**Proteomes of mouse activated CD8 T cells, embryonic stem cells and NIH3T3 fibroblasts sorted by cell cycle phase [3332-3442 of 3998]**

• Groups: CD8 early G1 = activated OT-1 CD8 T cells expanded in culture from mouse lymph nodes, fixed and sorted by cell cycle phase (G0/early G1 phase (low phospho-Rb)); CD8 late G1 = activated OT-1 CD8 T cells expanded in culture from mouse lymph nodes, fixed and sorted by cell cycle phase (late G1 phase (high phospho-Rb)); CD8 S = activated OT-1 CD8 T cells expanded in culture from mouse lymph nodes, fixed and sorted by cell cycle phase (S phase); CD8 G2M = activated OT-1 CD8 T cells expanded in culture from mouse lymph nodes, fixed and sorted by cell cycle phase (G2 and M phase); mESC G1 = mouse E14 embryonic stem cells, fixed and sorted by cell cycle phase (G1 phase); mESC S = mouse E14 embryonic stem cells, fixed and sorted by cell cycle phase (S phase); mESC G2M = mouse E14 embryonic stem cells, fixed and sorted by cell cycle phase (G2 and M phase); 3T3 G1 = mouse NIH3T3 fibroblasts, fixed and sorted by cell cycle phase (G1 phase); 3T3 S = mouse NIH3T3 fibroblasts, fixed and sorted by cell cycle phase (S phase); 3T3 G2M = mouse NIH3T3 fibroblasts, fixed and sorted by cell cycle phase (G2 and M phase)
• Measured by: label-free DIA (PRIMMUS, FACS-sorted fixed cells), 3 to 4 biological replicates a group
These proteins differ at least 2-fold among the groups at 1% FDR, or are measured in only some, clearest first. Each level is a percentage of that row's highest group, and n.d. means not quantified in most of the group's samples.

| gene name | name | CD8 early G1 | CD8 late G1 | CD8 S | CD8 G2M | mESC G1 | mESC S | mESC G2M | 3T3 G1 | 3T3 S | 3T3 G2M |
| --- | --- | --- | --- | --- | --- | --- | --- | --- | --- | --- | --- |
| Vps36 | Vacuolar protein-sorting-associated protein 36 | 100 | 94 | 95 | 92 | 48 | 49 | 49 | 58 | 51 | 56 |
| Trim71 | E3 ubiquitin-protein ligase TRIM71 | n.d. | 27 | n.d. | n.d. | 95 | 100 | 98 | n.d. | n.d. | n.d. |
| Mccc2 | Methylcrotonoyl-CoA carboxylase beta chain, mitochondrial | 65 | 55 | 53 | 50 | 100 | 76 | 90 | 49 | 53 | 49 |
| Plcl2 | Inactive phospholipase C-like protein 2 | 100 | 97 | 97 | 98 | 30 | n.d. | n.d. | n.d. | n.d. | n.d. |
| Dera | Deoxyribose-phosphate aldolase | 80 | 82 | 78 | 82 | 100 | 88 | 100 | 56 | 50 | 53 |
| Gpatch2 | G patch domain-containing protein 2 | n.d. | 52 | 48 | 49 | 87 | 73 | 79 | 97 | 100 | 97 |
| Stxbp3 | Syntaxin-binding protein 3 | 76 | 67 | 63 | 69 | 31 | 43 | 59 | 100 | 74 | 95 |
| Rars2 | Probable arginine--tRNA ligase, mitochondrial | 64 | 60 | 59 | 59 | 100 | 88 | 90 | 37 | 34 | 34 |
| Atp11c | Phospholipid-transporting ATPase 11C | 87 | 95 | 89 | 100 | n.d. | 39 | 30 | 55 | 81 | 71 |
| Fbrs | Probable fibrosin-1 | 100 | 97 | 91 | 89 | 82 | 74 | 75 | 67 | 42 | 54 |
| Nmt1 | Glycylpeptide N-tetradecanoyltransferase 1 | 50 | 49 | 47 | 48 | 62 | 62 | 67 | 89 | 100 | 92 |
| Cnpy2 | Protein canopy homolog 2 | 40 | 33 | 33 | 29 | 45 | 48 | 51 | 100 | 97 | 75 |
| Park7 | Parkinson disease protein 7 homolog | 68 | 71 | 62 | 61 | 91 | 96 | 100 | 54 | 51 | 49 |
| Foxred1 | FAD-dependent oxidoreductase domain-containing protein 1 | 60 | 57 | 62 | 63 | 100 | 68 | 71 | 45 | n.d. | 40 |
| Rp2 | Protein XRP2 | 90 | 92 | 92 | 100 | 53 | 43 | 40 | 71 | 69 | 69 |
| Zgpat | Zinc finger CCCH-type with G patch domain-containing protein | 89 | 85 | 82 | 71 | 96 | 100 | 86 | 50 | 42 | 53 |
| Hmgb2 | High mobility group protein B2 | 86 | 85 | 87 | 100 | 37 | 38 | 47 | 26 | 29 | 27 |
| Isoc2a | Isochorismatase domain-containing protein 2A | 59 | 47 | 47 | 50 | 86 | 100 | 100 | 57 | 50 | 45 |
| Chuk | Inhibitor of nuclear factor kappa-B kinase subunit alpha | 88 | 85 | 87 | 88 | 70 | 47 | 69 | 91 | 94 | 100 |
| Casp2 | Caspase-2 | 95 | 100 | 96 | 93 | 30 | n.d. | 61 | 81 | 91 | 83 |
| Rpe | Ribulose-phosphate 3-epimerase | n.d. | n.d. | n.d. | n.d. | 100 | 87 | 92 | 65 | 45 | 54 |
| Decr1 | 2,4-dienoyl-CoA reductase [(3E)-enoyl-CoA-producing], mitochondrial | 81 | 72 | 70 | 74 | 47 | 44 | 40 | 98 | 92 | 100 |
| Appbp2 | Amyloid protein-binding protein 2 | n.d. | 50 | n.d. | 26 | 73 | 79 | 100 | 64 | 67 | 60 |
| Skp1 | S-phase kinase-associated protein 1 | 48 | 52 | 54 | 50 | 100 | 84 | 84 | 79 | 85 | 75 |
| Slc30a5 | Proton-coupled zinc antiporter SLC30A5 | 51 | 50 | 37 | 43 | 70 | 85 | 88 | 81 | 83 | 100 |
| Polr2i | DNA-directed RNA polymerase II subunit RPB9 | 52 | 52 | 52 | 57 | 100 | 99 | 85 | 49 | 59 | 48 |
| Kdm5b | Lysine-specific demethylase 5B | 26 | n.d. | 34 | 20 | 83 | 79 | 100 | 39 | 63 | 34 |
| Mrps12 | Small ribosomal subunit protein uS12m | 28 | 28 | 31 | 28 | 65 | 100 | 79 | 53 | 78 | 44 |
| Slc35f2 | Solute carrier family 35 member F2 | 38 | 39 | 39 | 31 | 64 | 74 | 100 | n.d. | n.d. | n.d. |
| Actr5 | Actin-related protein 5 | 99 | 96 | 95 | 100 | 66 | 62 | 71 | 65 | 40 | 57 |
| Tmem14c | Transmembrane protein 14C | 100 | 92 | 97 | 96 | 51 | 47 | 67 | 59 | 55 | 59 |
| Dhrs4 | Dehydrogenase/reductase SDR family member 4 | 84 | 88 | 88 | 85 | 44 | 52 | 35 | 100 | 88 | 79 |
| Kyat1 | Kynurenine--oxoglutarate transaminase 1 | 43 | n.d. | n.d. | 44 | n.d. | 93 | 100 | n.d. | n.d. | n.d. |
| Ldlr | Low-density lipoprotein receptor | 64 | 71 | 77 | 96 | 48 | 49 | 42 | 70 | 100 | 76 |
| Sall4 | Sal-like protein 4 | n.d. | n.d. | n.d. | n.d. | 93 | 98 | 100 | 41 | 26 | n.d. |
| Palm3 | Paralemmin-3 | 45 | 33 | 30 | 34 | 93 | 100 | 87 | 28 | 32 | n.d. |
| Crbn | Protein cereblon | 44 | 44 | 41 | 38 | 94 | 88 | 61 | 100 | 68 | 80 |
| Lyplal1 | Lysophospholipase-like protein 1 | n.d. | n.d. | n.d. | n.d. | 52 | 37 | 53 | 100 | 85 | 88 |
| Recql4 | ATP-dependent DNA helicase Q4 | 42 | 57 | 63 | 62 | 96 | 100 | 93 | 67 | 76 | 79 |
| Spag1 | Sperm-associated antigen 1 | 79 | 93 | 100 | 100 | n.d. | 36 | 49 | n.d. | n.d. | n.d. |
| Dennd4b | DENN domain-containing protein 4B | 100 | 98 | 98 | 99 | n.d. | n.d. | 68 | 40 | 40 | 46 |
| Hip1 | Huntingtin-interacting protein 1 | 96 | 92 | 92 | 92 | 35 | 53 | 39 | 100 | 92 | 95 |
| Ccp110 | Centriolar coiled-coil protein of 110 kDa | 75 | 78 | 100 | 98 | 36 | 71 | 79 | 36 | 51 | 57 |
| Trmt1 | tRNA (guanine(26)-N(2))-dimethyltransferase | 67 | 70 | 70 | 69 | 97 | 97 | 100 | 49 | 49 | 49 |
| Arhgap12 | Rho GTPase-activating protein 12 | 53 | 52 | 47 | 54 | 84 | 90 | 100 | 54 | 64 | 62 |
| Aen | Apoptosis-enhancing nuclease | 52 | 67 | 67 | 67 | 100 | 89 | 89 | 37 | 39 | 38 |
| Fam120b | Constitutive coactivator of peroxisome proliferator-activated receptor gamma | 49 | 49 | 50 | 57 | n.d. | n.d. | n.d. | 92 | 81 | 100 |
| Man2b2 | Epididymis-specific alpha-mannosidase | 62 | 49 | 44 | 54 | n.d. | n.d. | n.d. | 96 | 100 | 82 |
| Acad11 | Acyl-CoA dehydrogenase family member 11 | 91 | 65 | 61 | 63 | 94 | 71 | 100 | 53 | 49 | 51 |
| Vps33b | Vacuolar protein sorting-associated protein 33B | 100 | 91 | 89 | 92 | 70 | 75 | 73 | 55 | 40 | 41 |
| Top3a | DNA topoisomerase 3-alpha | 31 | 49 | 58 | 55 | 100 | 86 | 94 | 50 | 43 | 37 |
| Gemin6 | Gem-associated protein 6 | 48 | 51 | 54 | 56 | 82 | 100 | 100 | 56 | 62 | 57 |
| Pex1 | Peroxisomal ATPase PEX1 | 73 | 78 | 67 | 71 | 94 | 92 | 100 | 49 | 48 | 53 |
| Gtf2ird1 | General transcription factor II-I repeat domain-containing protein 1 | n.d. | n.d. | n.d. | n.d. | 87 | 97 | 100 | 28 | 34 | 36 |
| Shoc2 | Leucine-rich repeat protein SHOC-2 | 97 | 93 | 93 | 93 | 47 | 64 | 70 | 100 | 81 | 97 |
| Hsd17b12 | Very-long-chain 3-oxoacyl-CoA reductase | 69 | 64 | 61 | 62 | 50 | 49 | 45 | 100 | 100 | 96 |
| Slc25a15 | Mitochondrial ornithine transporter 1 | n.d. | 60 | 64 | 40 | 100 | 92 | 96 | n.d. | 47 | 47 |
| Nfx1 | Transcriptional repressor NF-X1 | 70 | 75 | 82 | 69 | 84 | 100 | 84 | 50 | 54 | 40 |
| Map4k2 | Mitogen-activated protein kinase kinase kinase kinase 2 | 100 | 91 | 91 | 96 | n.d. | n.d. | 44 | 54 | 38 | n.d. |
| Crtc3 | CREB-regulated transcription coactivator 3 | 100 | 92 | 88 | 91 | n.d. | n.d. | n.d. | 42 | 62 | 48 |
| Zfp36l1 | mRNA decay activator protein ZFP36L1 | 37 | 43 | 44 | 34 | 85 | 100 | 80 | 85 | 61 | 84 |
| Kctd10 | BTB/POZ domain-containing adapter for CUL3-mediated RhoA degradation protein 3 | 51 | 51 | 51 | 53 | 48 | 42 | 43 | 81 | 88 | 100 |
| Pycard | Apoptosis-associated speck-like protein containing a CARD | 100 | 95 | 87 | 85 | 49 | 48 | 49 | n.d. | n.d. | n.d. |
| Cnpy3 | Protein canopy homolog 3 | 38 | 38 | 40 | 39 | 50 | 42 | 38 | 85 | 100 | 81 |
| Epc2 | Enhancer of polycomb homolog 2 | 73 | 71 | 62 | 67 | 99 | 90 | 100 | 62 | 62 | 43 |
| Golm1 | Golgi membrane protein 1 | 77 | 79 | 74 | 80 | 100 | 81 | 64 | 38 | 42 | 49 |
| Kif14 | Kinesin-like protein KIF14 | 33 | 45 | 65 | 100 | 72 | 81 | 91 | 72 | 65 | 80 |
| Sharpin | Sharpin | 100 | 100 | 99 | 98 | 57 | 44 | 46 | 63 | 66 | 67 |
| Clasp2 | CLIP-associating protein 2 | 92 | 93 | 96 | 100 | 59 | 62 | 60 | 49 | 50 | 56 |
| Yipf3 | Protein YIPF3 | 52 | 47 | 45 | 49 | 56 | 52 | 54 | 100 | 87 | 95 |
| Tuba8 | Tubulin alpha-8 chain | n.d. | n.d. | n.d. | n.d. | 100 | 88 | 88 | 52 | 48 | 54 |
| Atxn1l | Ataxin-1-like | 52 | 55 | 66 | 57 | n.d. | 40 | n.d. | 73 | 100 | 73 |
| Plekhh2 | Pleckstrin homology domain-containing family H member 2 | 94 | 82 | 100 | 98 | n.d. | n.d. | 63 | 49 | 38 | 43 |
| Med13 | Mediator of RNA polymerase II transcription subunit 13 | 58 | 55 | 52 | 48 | 73 | 71 | 65 | 96 | 92 | 100 |
| Srd5a3 | Polyprenal reductase | n.d. | 99 | 100 | n.d. | n.d. | n.d. | n.d. | 28 | 43 | 48 |
| Phf2 | Lysine-specific demethylase PHF2 | 98 | 97 | 100 | 99 | 45 | 48 | 74 | 70 | 80 | 75 |
| Znf263 | Zinc finger protein 263 | 42 | 45 | 45 | 48 | 100 | 95 | 71 | 47 | 45 | 39 |
| Ddx3y | ATP-dependent RNA helicase DDX3Y | n.d. | n.d. | n.d. | n.d. | 69 | 68 | 90 | 98 | 93 | 100 |
| Ints5 | Integrator complex subunit 5 | 100 | 99 | 96 | 95 | 91 | 98 | 100 | 56 | 50 | 49 |
| Mtg1 | Mitochondrial ribosome-associated GTPase 1 | 42 | 37 | 36 | 37 | 100 | 55 | 68 | n.d. | n.d. | n.d. |
| Lsm7 | U6 snRNA-associated Sm-like protein LSm7 | 45 | 46 | 38 | 34 | 100 | 79 | 69 | 81 | 95 | 76 |
| Tsen54 | tRNA-splicing endonuclease subunit Sen54 | 87 | 96 | 100 | 99 | 87 | 86 | 90 | 53 | 48 | 52 |
| Ric1 | Guanine nucleotide exchange factor subunit RIC1 | 48 | 40 | 37 | 40 | n.d. | n.d. | 62 | 94 | 100 | 93 |
| Klhl25 | Kelch-like protein 25 | 99 | 99 | 98 | 100 | 48 | 43 | 43 | 40 | 57 | 61 |
| Vamp7 | Vesicle-associated membrane protein 7 | 90 | 100 | 93 | 92 | 50 | 48 | 49 | 82 | 70 | 69 |
| Plekhf1 | Pleckstrin homology domain-containing family F member 1 | 44 | 41 | 38 | 40 | 99 | 100 | 74 | 76 | 51 | 74 |
| Runx1 | Runt-related transcription factor 1 | 40 | n.d. | 32 | n.d. | n.d. | n.d. | n.d. | 60 | 100 | 65 |
| Rasa4 | Ras GTPase-activating protein 4 | 55 | 48 | 45 | 54 | 51 | 65 | 65 | 100 | 89 | 91 |
| Sdad1 | Protein SDA1 homolog | 65 | 78 | 79 | 77 | 88 | 100 | 91 | 48 | 52 | 49 |
| Tasor2 | Protein TASOR 2 | 37 | 48 | 50 | 49 | 54 | 70 | 71 | 90 | 97 | 100 |
| Pyhin1 | Pyrin and HIN domain-containing protein 1 | 100 | 72 | 65 | 67 | n.d. | n.d. | n.d. | n.d. | n.d. | n.d. |
| Ablim1 | Actin-binding LIM protein 1 | 100 | 95 | 92 | 89 | n.d. | n.d. | n.d. | 49 | 58 | 53 |
| Dcaf11 | DDB1- and CUL4-associated factor 11 | 100 | 82 | 86 | 89 | n.d. | n.d. | 49 | n.d. | n.d. | n.d. |
| Psma4 | Proteasome subunit alpha type-4 | 100 | 92 | 90 | 86 | 69 | 66 | 72 | 59 | 50 | 54 |
| Cnot6l | CCR4-NOT transcription complex subunit 6-like | 99 | 98 | 96 | 100 | 51 | n.d. | 36 | 71 | 76 | 73 |
| Col3a1 | Collagen alpha-1(III) chain | 18 | n.d. | n.d. | n.d. | n.d. | 28 | 30 | 100 | 90 | 89 |
| Pcnx3 | Pecanex-like protein 3 | 51 | 41 | 49 | 66 | 86 | 88 | 77 | 88 | 91 | 100 |
| Map3k3 | Mitogen-activated protein kinase kinase kinase 3 | 49 | 43 | 51 | 49 | 75 | 74 | 58 | 79 | 100 | 77 |
| Galt | Galactose-1-phosphate uridylyltransferase | 46 | 40 | 44 | 40 | 71 | 100 | 100 | n.d. | n.d. | n.d. |
| Mrrf | Ribosome-recycling factor, mitochondrial | 44 | 38 | 40 | 40 | 97 | 100 | 91 | 75 | 83 | 72 |
| Klhl9 | Kelch-like protein 9 | 46 | 50 | 53 | 51 | 60 | 56 | 72 | 90 | 89 | 100 |
| Casp8ap2 | CASP8-associated protein 2 | 60 | 91 | 89 | 88 | 92 | 100 | 85 | 37 | 53 | 66 |
| Pwwp2a | PWWP domain-containing protein 2A | 41 | 49 | 49 | 52 | 70 | 100 | 92 | 53 | 96 | 78 |
| Dhx40 | Probable ATP-dependent RNA helicase DHX40 | 40 | 41 | 43 | 45 | 100 | 98 | 99 | 40 | 38 | 47 |
| Manbal | Protein MANBAL | n.d. | n.d. | n.d. | n.d. | 40 | 31 | 44 | 90 | 95 | 100 |
| Derl2 | Derlin-2 | 88 | 97 | 100 | 91 | 47 | 41 | 31 | 79 | 66 | 73 |
| Rreb1 | Ras-responsive element-binding protein 1 | 82 | 75 | 80 | n.d. | 92 | 96 | 100 | 49 | 55 | 50 |
| Arhgap42 | Rho GTPase-activating protein 42 | n.d. | n.d. | n.d. | n.d. | n.d. | n.d. | 40 | 100 | 94 | 90 |
| Yipf6 | Protein YIPF6 | 95 | 95 | 92 | 100 | n.d. | n.d. | 100 | n.d. | n.d. | 41 |
| Ston2 | Stonin-2 | 98 | 100 | 80 | 57 | 48 | 54 | 57 | n.d. | n.d. | n.d. |
| Cep44 | Centrosomal protein of 44 kDa | n.d. | 37 | 45 | 50 | 63 | 100 | 84 | n.d. | 31 | 40 |